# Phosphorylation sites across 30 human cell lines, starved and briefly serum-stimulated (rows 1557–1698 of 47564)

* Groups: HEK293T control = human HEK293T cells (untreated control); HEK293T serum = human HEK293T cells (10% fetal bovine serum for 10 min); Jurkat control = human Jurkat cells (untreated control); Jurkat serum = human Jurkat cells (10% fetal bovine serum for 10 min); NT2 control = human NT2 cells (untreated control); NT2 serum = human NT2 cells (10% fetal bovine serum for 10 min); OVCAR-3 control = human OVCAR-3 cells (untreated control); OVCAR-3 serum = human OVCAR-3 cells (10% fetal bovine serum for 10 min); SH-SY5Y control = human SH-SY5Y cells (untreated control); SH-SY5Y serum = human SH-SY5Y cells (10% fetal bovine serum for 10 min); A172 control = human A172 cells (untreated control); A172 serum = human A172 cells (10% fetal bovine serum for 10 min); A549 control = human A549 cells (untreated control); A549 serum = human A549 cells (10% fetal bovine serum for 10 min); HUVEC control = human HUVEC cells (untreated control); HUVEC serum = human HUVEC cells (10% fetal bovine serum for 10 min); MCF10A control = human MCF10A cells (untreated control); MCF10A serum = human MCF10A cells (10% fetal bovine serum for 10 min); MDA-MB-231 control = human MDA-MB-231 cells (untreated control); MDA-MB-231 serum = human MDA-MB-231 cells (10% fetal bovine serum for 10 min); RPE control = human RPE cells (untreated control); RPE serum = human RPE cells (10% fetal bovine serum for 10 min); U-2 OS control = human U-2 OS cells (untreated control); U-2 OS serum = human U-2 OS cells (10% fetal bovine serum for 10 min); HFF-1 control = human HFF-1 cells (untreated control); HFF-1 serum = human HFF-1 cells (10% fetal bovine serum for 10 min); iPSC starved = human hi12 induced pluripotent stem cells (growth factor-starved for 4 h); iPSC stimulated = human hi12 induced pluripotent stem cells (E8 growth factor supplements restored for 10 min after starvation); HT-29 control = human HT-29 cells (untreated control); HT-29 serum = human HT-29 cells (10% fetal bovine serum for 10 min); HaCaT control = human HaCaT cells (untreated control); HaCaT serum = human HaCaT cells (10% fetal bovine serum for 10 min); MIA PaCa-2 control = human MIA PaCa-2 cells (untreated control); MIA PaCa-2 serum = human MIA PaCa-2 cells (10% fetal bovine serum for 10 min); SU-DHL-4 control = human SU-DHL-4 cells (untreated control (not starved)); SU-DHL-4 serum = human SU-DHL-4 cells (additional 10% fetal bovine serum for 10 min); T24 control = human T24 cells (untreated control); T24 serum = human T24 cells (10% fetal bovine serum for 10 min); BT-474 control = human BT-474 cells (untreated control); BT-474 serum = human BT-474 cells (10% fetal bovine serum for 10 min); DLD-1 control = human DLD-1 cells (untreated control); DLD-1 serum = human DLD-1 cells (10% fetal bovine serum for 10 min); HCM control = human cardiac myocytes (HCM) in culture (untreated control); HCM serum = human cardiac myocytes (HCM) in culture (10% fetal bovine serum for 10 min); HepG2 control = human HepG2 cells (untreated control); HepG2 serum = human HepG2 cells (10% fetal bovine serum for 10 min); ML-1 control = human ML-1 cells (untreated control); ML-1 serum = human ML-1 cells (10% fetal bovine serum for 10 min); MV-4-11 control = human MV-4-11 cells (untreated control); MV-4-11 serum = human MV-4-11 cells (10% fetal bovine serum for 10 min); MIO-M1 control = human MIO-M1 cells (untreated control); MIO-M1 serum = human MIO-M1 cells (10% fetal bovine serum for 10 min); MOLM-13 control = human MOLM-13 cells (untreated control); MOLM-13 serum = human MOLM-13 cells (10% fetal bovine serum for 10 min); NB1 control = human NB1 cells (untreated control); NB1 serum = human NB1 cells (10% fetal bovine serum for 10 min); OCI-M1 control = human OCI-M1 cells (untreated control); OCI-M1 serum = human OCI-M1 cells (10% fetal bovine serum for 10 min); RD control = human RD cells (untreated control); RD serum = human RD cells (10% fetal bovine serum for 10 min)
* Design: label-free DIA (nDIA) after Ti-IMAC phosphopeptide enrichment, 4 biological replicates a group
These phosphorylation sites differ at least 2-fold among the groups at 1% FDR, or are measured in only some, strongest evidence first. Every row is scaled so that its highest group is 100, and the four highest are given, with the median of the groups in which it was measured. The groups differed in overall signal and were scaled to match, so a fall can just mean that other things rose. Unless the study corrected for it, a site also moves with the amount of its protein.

gene	site	accession	levels
SLC9A1	S605	P19634	HFF-1 control (100), HUVEC serum (87), HUVEC control (70), T24 serum (67), median of 56 (12)
RANBP2	S1456	P49792	MIA PaCa-2 control (100), MIA PaCa-2 serum (81), HEK293T control (53), MIO-M1 serum (53), median of 60 (16)
BIN1	S298	O00499	HFF-1 serum (100), HFF-1 control (95), HUVEC control (66), HUVEC serum (66), median of 56 (23)
PCF11	S511	O94913	SU-DHL-4 control (100), SU-DHL-4 serum (74), HaCaT control (59), Jurkat control (57), median of 60 (8)
SYN1	S605	P17600	NB1 control (100), NB1 serum (74), NT2 control (74), NT2 serum (44), median of 20 (2)
KANK2	S323	Q63ZY3	HFF-1 serum (100), HCM serum (64), HFF-1 control (63), HCM control (57), median of 58 (2)
FLNA	S2338	P21333	HFF-1 control (100), RPE control (88), HFF-1 serum (82), RPE serum (72), median of 38 (13)
DOCK11	T1352	Q5JSL3	MIA PaCa-2 serum (100), MIA PaCa-2 control (76), HCM serum (34), HFF-1 control (33), median of 58 (7)
SEPTIN11	T417	Q9NVA2	HFF-1 control (100), HFF-1 serum (90), MIO-M1 serum (53), ML-1 control (51), median of 40 (2)
SHROOM1	S224	Q2M3G4	HT-29 serum (100), HT-29 control (83), MIO-M1 serum (71), HepG2 serum (54), median of 52 (7)
APBA2	S480	Q99767	NB1 control (100), NB1 serum (75), NT2 control (51), SH-SY5Y control (48), median of 42 (11)
USP54	S1420	Q70EL1	OVCAR-3 serum (100), OVCAR-3 control (64), MCF10A serum (41), ML-1 serum (39), median of 52 (8)
DSP	S2849	P15924	MCF10A serum (100), MCF10A control (94), HaCaT serum (65), HaCaT control (52), median of 38 (3)
AJM1	S109	C9J069	A172 serum (100), A172 control (98), HT-29 control (72), HT-29 serum (70), median of 44 (10)
BDKRB2	S389	P30411	HFF-1 serum (100), HFF-1 control (93), A549 control (31), A549 serum (24), median of 20 (1)
AHNAK	S5298	Q09666	HFF-1 serum (100), HFF-1 control (71), MIO-M1 serum (38), MDA-MB-231 serum (13), median of 40 (5)
CAMSAP2	S464	Q08AD1	A172 serum (100), MCF10A serum (98), NB1 serum (95), HUVEC serum (93), median of 58 (39)
SPIRE2	S371	Q8WWL2	HT-29 serum (100), HT-29 control (95), HepG2 serum (91), HepG2 control (65), median of 44 (5)
NAV2	S1191	Q8IVL1	MCF10A control (100), MCF10A serum (95), ML-1 control (52), NT2 control (48), median of 38 (12)
HDGF	T184	P51858	MIA PaCa-2 serum (100), MIA PaCa-2 control (80), ML-1 serum (63), ML-1 control (63), median of 60 (9)
TOP1	S394	P11387	HepG2 control (100), SU-DHL-4 serum (89), MIA PaCa-2 serum (75), SU-DHL-4 control (69), median of 56 (8)
MLF1	S240	P58340	T24 control (100), T24 serum (56), OVCAR-3 control (52), MIA PaCa-2 control (50), median of 44 (13)
MCRIP1	S18	C9JLW8	NB1 serum (100), NB1 control (80), MDA-MB-231 serum (71), MDA-MB-231 control (70), median of 54 (15)
KRT5	S50	P13647	HaCaT control (100), HaCaT serum (93), MCF10A control (80), MCF10A serum (69), median of 10 (<1)
VIM	S73	P08670	HFF-1 control (100), HFF-1 serum (85), MIO-M1 serum (81), RPE serum (57), median of 44 (9)
FGD3	S56	Q5JSP0	MV-4-11 serum (100), MV-4-11 control (89), MOLM-13 serum (51), MOLM-13 control (47), median of 24 (13)
PREP	S667	P48147	MOLM-13 serum (100), MCF10A control (94), MOLM-13 control (90), MCF10A serum (75), median of 56 (3)
PKP3	S285	Q9Y446	HaCaT serum (100), MCF10A serum (84), BT-474 serum (48), HaCaT control (44), median of 26 (17)
LMO7	S704	Q8WWI1	HT-29 control (100), HT-29 serum (98), HFF-1 control (66), HepG2 control (48), median of 58 (6)
LRCH4	S521	O75427	MV-4-11 serum (100), MV-4-11 control (92), MOLM-13 control (56), MOLM-13 serum (53), median of 56 (6)
MAP4K4	S536	O95819	HCM control (100), HCM serum (90), HepG2 control (72), HepG2 serum (68), median of 34 (6)
DAPK3	S312	O43293	HUVEC serum (100), A172 control (59), HUVEC control (54), HFF-1 control (45), median of 54 (7)
JUN	S243	P05412	U-2 OS serum (100), MIA PaCa-2 control (60), MIA PaCa-2 serum (59), HUVEC serum (56), median of 52 (8)
NFATC2	S148	Q13469	SU-DHL-4 control (100), SU-DHL-4 serum (99), OVCAR-3 control (64), OVCAR-3 serum (62), median of 28 (13)
GPHN	S305	Q9NQX3	NB1 serum (100), NB1 control (97), HaCaT serum (40), HaCaT control (39), median of 56 (8)
SIPA1L3	S1160	O60292	A549 serum (100), OVCAR-3 serum (88), A172 serum (85), BT-474 control (83), median of 50 (15)
GCC2	S1490	Q8IWJ2	HCM serum (100), HFF-1 serum (63), HCM control (56), U-2 OS serum (35), median of 58 (3)
RTKN	S520	Q9BST9	DLD-1 serum (100), iPSC stimulated (98), MCF10A serum (92), DLD-1 control (92), median of 54 (18)
CENPN	S226	Q96H22	NT2 control (100), NT2 serum (90), A549 control (86), DLD-1 control (80), median of 60 (40)
CALD1	T730	Q05682	MIO-M1 control (100), iPSC starved (55), MIO-M1 serum (52), iPSC stimulated (48), median of 46 (9)
NOL4L	S18	Q96MY1	HUVEC serum (100), HUVEC control (79), OVCAR-3 serum (26), SH-SY5Y serum (22), median of 42 (12)
PEAK1	S572	Q9H792	HFF-1 serum (100), HCM serum (58), RPE serum (45), HUVEC serum (35), median of 58 (7)
RAD23A	S92	P54725	NB1 control (100), NB1 serum (95), Jurkat control (63), Jurkat serum (49), median of 60 (14)
SHTN1	S249	A0MZ66	OVCAR-3 serum (100), OVCAR-3 control (98), ML-1 serum (90), HUVEC control (79), median of 54 (13)
PALM	S124	O75781	SH-SY5Y serum (100), SH-SY5Y control (96), NB1 control (80), NB1 serum (78), median of 40 (7)
NHSL3	S215	Q9P206	MCF10A serum (100), BT-474 serum (81), BT-474 control (80), U-2 OS control (73), median of 54 (18)
KIF13B	S1797	Q9NQT8	HT-29 serum (100), HT-29 control (93), BT-474 control (64), BT-474 serum (59), median of 54 (8)
LIMCH1	S297	Q9UPQ0	NB1 control (100), NB1 serum (95), A549 control (65), A549 serum (58), median of 38 (13)
ADCY3	S525	O60266	HEK293T control (100), A549 control (54), HCM serum (51), HEK293T serum (51), median of 54 (19)
YBX1	S174	P67809	MIA PaCa-2 control (100), MIA PaCa-2 serum (84), OVCAR-3 control (78), T24 serum (74), median of 60 (<1)
KIF26B	S1687	Q2KJY2	NB1 serum (100), NB1 control (95), SH-SY5Y serum (76), SH-SY5Y control (76), median of 24 (7)
KCTD15	S35	Q96SI1	SH-SY5Y control (100), SH-SY5Y serum (79), A549 control (48), A549 serum (35), median of 52 (8)
ARHGAP31	S476	Q2M1Z3	HUVEC control (100), HUVEC serum (96), U-2 OS control (57), HFF-1 control (43), median of 46 (4)
TMBIM1	S81	Q969X1	MCF10A serum (100), MCF10A control (81), HFF-1 control (66), HFF-1 serum (48), median of 50 (14)
NBEAL1	S734	Q6ZS30	HT-29 control (100), HT-29 serum (96), HCM control (65), HUVEC control (33), median of 50 (5)
PRKCSH	S24	P14314	HepG2 serum (100), MOLM-13 serum (66), MOLM-13 control (62), HepG2 control (55), median of 16 (2)
RHBDD1	S314	Q8TEB9	HCM serum (100), HCM control (99), HaCaT control (63), HaCaT serum (62), median of 58 (6)
SCRIB	S1232	Q14160	A549 control (100), HEK293T serum (97), OCI-M1 control (84), A549 serum (81), median of 56 (27)
UBXN7	S280	O94888	SU-DHL-4 serum (100), T24 serum (68), MCF10A serum (63), HUVEC serum (59), median of 44 (14)
ABLIM3	S373	O94929	HFF-1 control (100), MCF10A control (70), HFF-1 serum (68), HUVEC control (46), median of 42 (5)
RPRD1A	S156	Q96P16	iPSC stimulated (100), Jurkat serum (91), iPSC starved (90), Jurkat control (88), median of 60 (22)
DOCK4	S1620	Q8N1I0	HUVEC control (100), HUVEC serum (88), T24 control (86), MDA-MB-231 control (64), median of 38 (21)
TNRC6C	S778	Q9HCJ0	NB1 serum (100), NB1 control (90), DLD-1 serum (30), HCM serum (29), median of 60 (12)
MAP1B	S831	P46821	MIO-M1 serum (100), MIO-M1 control (88), RD control (40), HCM serum (36), median of 52 (7)
PHLDB1	S578	Q86UU1	RPE serum (100), A172 serum (97), U-2 OS serum (77), HUVEC serum (59), median of 50 (5)
VPS13D	S2079	Q5THJ4	HUVEC control (100), HUVEC serum (96), HCM serum (87), MCF10A control (86), median of 60 (31)
PRAG1	T1227	Q86YV5	HCM control (100), HFF-1 control (91), ML-1 control (36), HCM serum (18), median of 26 (5)
LUC7L	S336	Q9NQ29	NT2 control (100), Jurkat control (91), T24 serum (83), OVCAR-3 control (60), median of 28 (11)
ANKRD34A	S461	Q69YU3	HFF-1 control (100), NB1 control (96), NB1 serum (93), HFF-1 serum (75), median of 42 (6)
EPB41L2	S614	O43491	HCM serum (100), HCM control (100), MIO-M1 serum (56), T24 control (45), median of 44 (13)
MYH9	T725	P35579	HUVEC control (100), HUVEC serum (99), SU-DHL-4 control (70), SU-DHL-4 serum (48), median of 46 (4)
NBN	S343	O60934	SU-DHL-4 serum (100), SU-DHL-4 control (95), MIO-M1 serum (88), U-2 OS control (73), median of 42 (28)
RPS6KA1	S732	Q15418	ML-1 serum (100), MCF10A serum (70), DLD-1 serum (67), HaCaT serum (64), median of 38 (16)
STAT1	S727	P42224	OCI-M1 serum (100), OCI-M1 control (81), U-2 OS serum (27), ML-1 serum (21), median of 58 (5)
RIPK3	S316	Q9Y572	HFF-1 control (100), MOLM-13 serum (83), SU-DHL-4 control (79), HFF-1 serum (75), median of 20 (45)
SEMA6A	S887	Q9H2E6	NT2 serum (100), NT2 control (72), iPSC stimulated (40), iPSC starved (31), median of 14 (<1)
TNS1	S1401	Q9HBL0	HFF-1 control (100), HFF-1 serum (59), RPE control (53), HCM control (46), median of 50 (3)
TNS1	T900	Q9HBL0	HFF-1 control (100), HCM control (84), RPE control (59), MIO-M1 control (51), median of 30 (7)
RICTOR	T1295	Q6R327	HepG2 control (100), HCM control (98), ML-1 control (83), SH-SY5Y control (68), median of 46 (10)
DDX42	S751	Q86XP3	SU-DHL-4 control (100), SU-DHL-4 serum (91), SH-SY5Y control (71), NB1 control (65), median of 60 (38)
EHBP1L1	T454	Q8N3D4	HaCaT control (100), T24 control (86), HCM control (71), HT-29 control (61), median of 34 (11)
LRRC20	S175	Q8TCA0	U-2 OS control (100), U-2 OS serum (86), MDA-MB-231 serum (74), MDA-MB-231 control (58), median of 42 (4)
NPM1	Y67	P06748	MDA-MB-231 serum (100), HepG2 control (57), MDA-MB-231 control (38), MOLM-13 control (37), median of 58 (9)
ZC3H7B	S217	Q9UGR2	HFF-1 control (100), RPE control (72), HUVEC control (59), MCF10A control (56), median of 60 (22)
PRR36	S173	Q9H6K5	NB1 control (100), SH-SY5Y control (80), SH-SY5Y serum (77), A172 control (64), median of 34 (9)
FAM83H	S844	Q6ZRV2	BT-474 control (100), BT-474 serum (90), HaCaT serum (64), HaCaT control (64), median of 42 (14)
RARG	S36	P13631	HaCaT control (100), HaCaT serum (80), MCF10A control (66), MCF10A serum (42), median of 40 (3)
MEF2D	S192	Q14814	NB1 control (100), MV-4-11 control (62), NB1 serum (61), MV-4-11 serum (54), median of 46 (15)
UCKL1	S16	Q9NWZ5	Jurkat control (100), Jurkat serum (99), MDA-MB-231 control (89), MDA-MB-231 serum (86), median of 58 (42)
HID1	S593	Q8IV36	OVCAR-3 serum (100), HT-29 serum (91), BT-474 serum (82), BT-474 control (79), median of 48 (5)
EP300	T887	Q09472	iPSC starved (100), iPSC stimulated (94), NT2 control (87), MV-4-11 serum (83), median of 58 (43)
MAP7D1	T585	Q3KQU3	MIO-M1 control (100), RD control (40), NT2 control (39), MIO-M1 serum (39), median of 58 (12)
ITSN2	S210	Q9NZM3	HFF-1 control (100), MCF10A control (39), RD control (39), SU-DHL-4 control (38), median of 60 (11)
MVB12A	S202	Q96EY5	MDA-MB-231 serum (100), HUVEC serum (95), MDA-MB-231 control (94), RPE serum (61), median of 58 (16)
MAP2	T1616	P11137	RD serum (100), RD control (90), SH-SY5Y serum (62), ML-1 serum (56), median of 30 (3)
RB1	T821	P06400	Jurkat serum (100), MDA-MB-231 control (96), MDA-MB-231 serum (88), Jurkat control (86), median of 60 (27)
SORBS1	S350	Q9BX66	iPSC starved (100), HepG2 control (87), HepG2 serum (86), iPSC stimulated (85), median of 50 (7)
TNS1	S1504	Q9HBL0	HCM control (100), HFF-1 control (78), HCM serum (63), HFF-1 serum (61), median of 28 (4)
DUSP7	S369	Q16829	HepG2 control (100), HepG2 serum (88), HEK293T control (21), HEK293T serum (20), median of 50 (2)
OSMR	S826	Q99650	HCM serum (100), HFF-1 control (83), MCF10A serum (82), MCF10A control (81), median of 36 (34)
LRRFIP1	S766	Q32MZ4	MCF10A serum (100), DLD-1 serum (96), U-2 OS serum (65), T24 serum (61), median of 44 (5)
ZNF395	S449	Q9H8N7	MCF10A control (100), HFF-1 serum (94), MCF10A serum (90), MOLM-13 serum (84), median of 60 (22)
RASAL2	S736	Q9UJF2	HaCaT control (100), ML-1 control (91), A172 control (89), HFF-1 control (87), median of 52 (29)
DCBLD2	S606	Q96PD2	A172 serum (100), A172 control (81), A549 serum (58), U-2 OS serum (50), median of 38 (9)
CTNND1	S352	O60716	HaCaT serum (100), A549 control (53), HaCaT control (52), T24 control (51), median of 54 (17)
MAPK8IP3	S365	Q9UPT6	NB1 serum (100), NB1 control (93), SH-SY5Y serum (41), SH-SY5Y control (40), median of 52 (6)
BAIAP2L1	S414	Q9UHR4	A549 control (100), A549 serum (94), MCF10A control (43), DLD-1 control (42), median of 48 (16)
BCL9	T257	O00512	NB1 control (100), RD control (72), NT2 control (63), RD serum (54), median of 60 (6)
IFI16	S575	Q16666	SU-DHL-4 serum (100), Jurkat serum (85), Jurkat control (68), SU-DHL-4 control (35), median of 24 (4)
MAP1B	S832	P46821	MIO-M1 serum (100), MIO-M1 control (88), RD control (40), HCM serum (36), median of 52 (7)
MAP4	S696	P27816	MIA PaCa-2 control (100), SU-DHL-4 control (85), T24 control (77), Jurkat control (74), median of 60 (4)
PALM	S116	O75781	SH-SY5Y control (100), A172 control (86), NB1 serum (81), SH-SY5Y serum (81), median of 44 (16)
RNH1	S2	P13489	MV-4-11 serum (100), MV-4-11 control (94), HCM control (53), OCI-M1 control (44), median of 54 (3)
CHAMP1	S542	Q96JM3	SU-DHL-4 control (100), SU-DHL-4 serum (98), HT-29 serum (69), SH-SY5Y control (65), median of 60 (10)
RRM1	S631	P23921	SU-DHL-4 control (100), SU-DHL-4 serum (76), DLD-1 control (31), iPSC starved (28), median of 50 (7)
RPA1	S384	P27694	HEK293T control (100), HEK293T serum (82), OVCAR-3 serum (67), OVCAR-3 control (52), median of 36 (17)
SOX5	T131	P35711	HepG2 control (100), HepG2 serum (95), OVCAR-3 control (70), OVCAR-3 serum (62), median of 26 (4)
TJP2	S130	Q9UDY2	T24 serum (100), HaCaT control (87), HaCaT serum (83), A172 control (79), median of 60 (22)
KANK2	S356	Q63ZY3	HFF-1 serum (100), HCM serum (43), RPE serum (26), HCM control (20), median of 52 (<1)
FLNA	S11	P21333	HFF-1 serum (100), HFF-1 control (74), RPE serum (63), MIO-M1 serum (60), median of 42 (2)
MICALL2	S153	Q8IY33	MIO-M1 control (100), HUVEC control (85), HT-29 control (63), BT-474 serum (63), median of 58 (11)
ARHGAP22	S395	Q7Z5H3	HFF-1 serum (100), HCM serum (76), RPE serum (64), HCM control (35), median of 40 (6)
RGPD4	T1638	Q7Z3J3	HaCaT control (100), HaCaT serum (38), NT2 serum (28), NT2 control (18), median of 30 (2)
SPTAN1	S1413	Q13813	HUVEC serum (100), HUVEC control (80), HepG2 serum (37), HCM control (33), median of 52 (9)
TPPP	S32	O94811	NB1 serum (100), NB1 control (89), BT-474 serum (82), BT-474 control (73), median of 50 (3)
LMNA	T19	P02545	OVCAR-3 control (100), T24 serum (82), OVCAR-3 serum (80), T24 control (69), median of 56 (5)
TJP1	S617	Q07157	HFF-1 control (100), HUVEC control (87), HT-29 serum (77), HT-29 control (73), median of 52 (29)
DPYSL2	S570	Q16555	HCM serum (100), HCM control (86), HFF-1 serum (64), RPE serum (56), median of 34 (10)
NHS	S1329	Q6T4R5	A549 control (100), A549 serum (93), DLD-1 control (60), DLD-1 serum (60), median of 38 (20)
TNRC18	S1136	O15417	BT-474 control (100), BT-474 serum (90), HaCaT control (76), DLD-1 control (65), median of 60 (38)
MTDH	S311	Q86UE4	HCM serum (100), HFF-1 serum (41), MOLM-13 control (36), MOLM-13 serum (22), median of 44 (3)
DPYSL3	S518	Q14195	A172 control (100), A172 serum (89), NB1 serum (42), NB1 control (42), median of 38 (10)
RPS6KA3	S78	P51812	HepG2 control (100), HepG2 serum (97), DLD-1 serum (34), ML-1 serum (32), median of 42 (8)
BCL11A	T701	Q9H165	SU-DHL-4 control (100), SU-DHL-4 serum (91), MOLM-13 serum (43), MOLM-13 control (40), median of 34 (5)
ATN1	S661	P54259	MIA PaCa-2 serum (100), MIA PaCa-2 control (91), RPE control (86), NT2 control (76), median of 58 (34)
IGF2R	S2409	P11717	A172 serum (100), U-2 OS serum (86), iPSC stimulated (78), A172 control (75), median of 58 (14)
HSPB1	S65	P04792	U-2 OS serum (100), HFF-1 serum (66), HUVEC serum (59), A172 serum (56), median of 50 (4)
PHF10	S27	Q8WUB8	MOLM-13 control (100), MOLM-13 serum (90), Jurkat serum (73), MV-4-11 control (55), median of 56 (7)
ITPRID2	S270	P28290	HT-29 control (100), HUVEC control (86), HepG2 serum (75), HepG2 control (67), median of 56 (13)
TRIM47	S588	Q96LD4	HepG2 serum (100), HepG2 control (76), MCF10A serum (63), MIO-M1 serum (63), median of 54 (18)
MGA	S2541	Q8IWI9	MOLM-13 control (100), MOLM-13 serum (96), Jurkat serum (94), Jurkat control (77), median of 54 (15)
ACTN1	S404	P12814	MCF10A control (100), MCF10A serum (83), HFF-1 control (75), ML-1 control (68), median of 52 (5)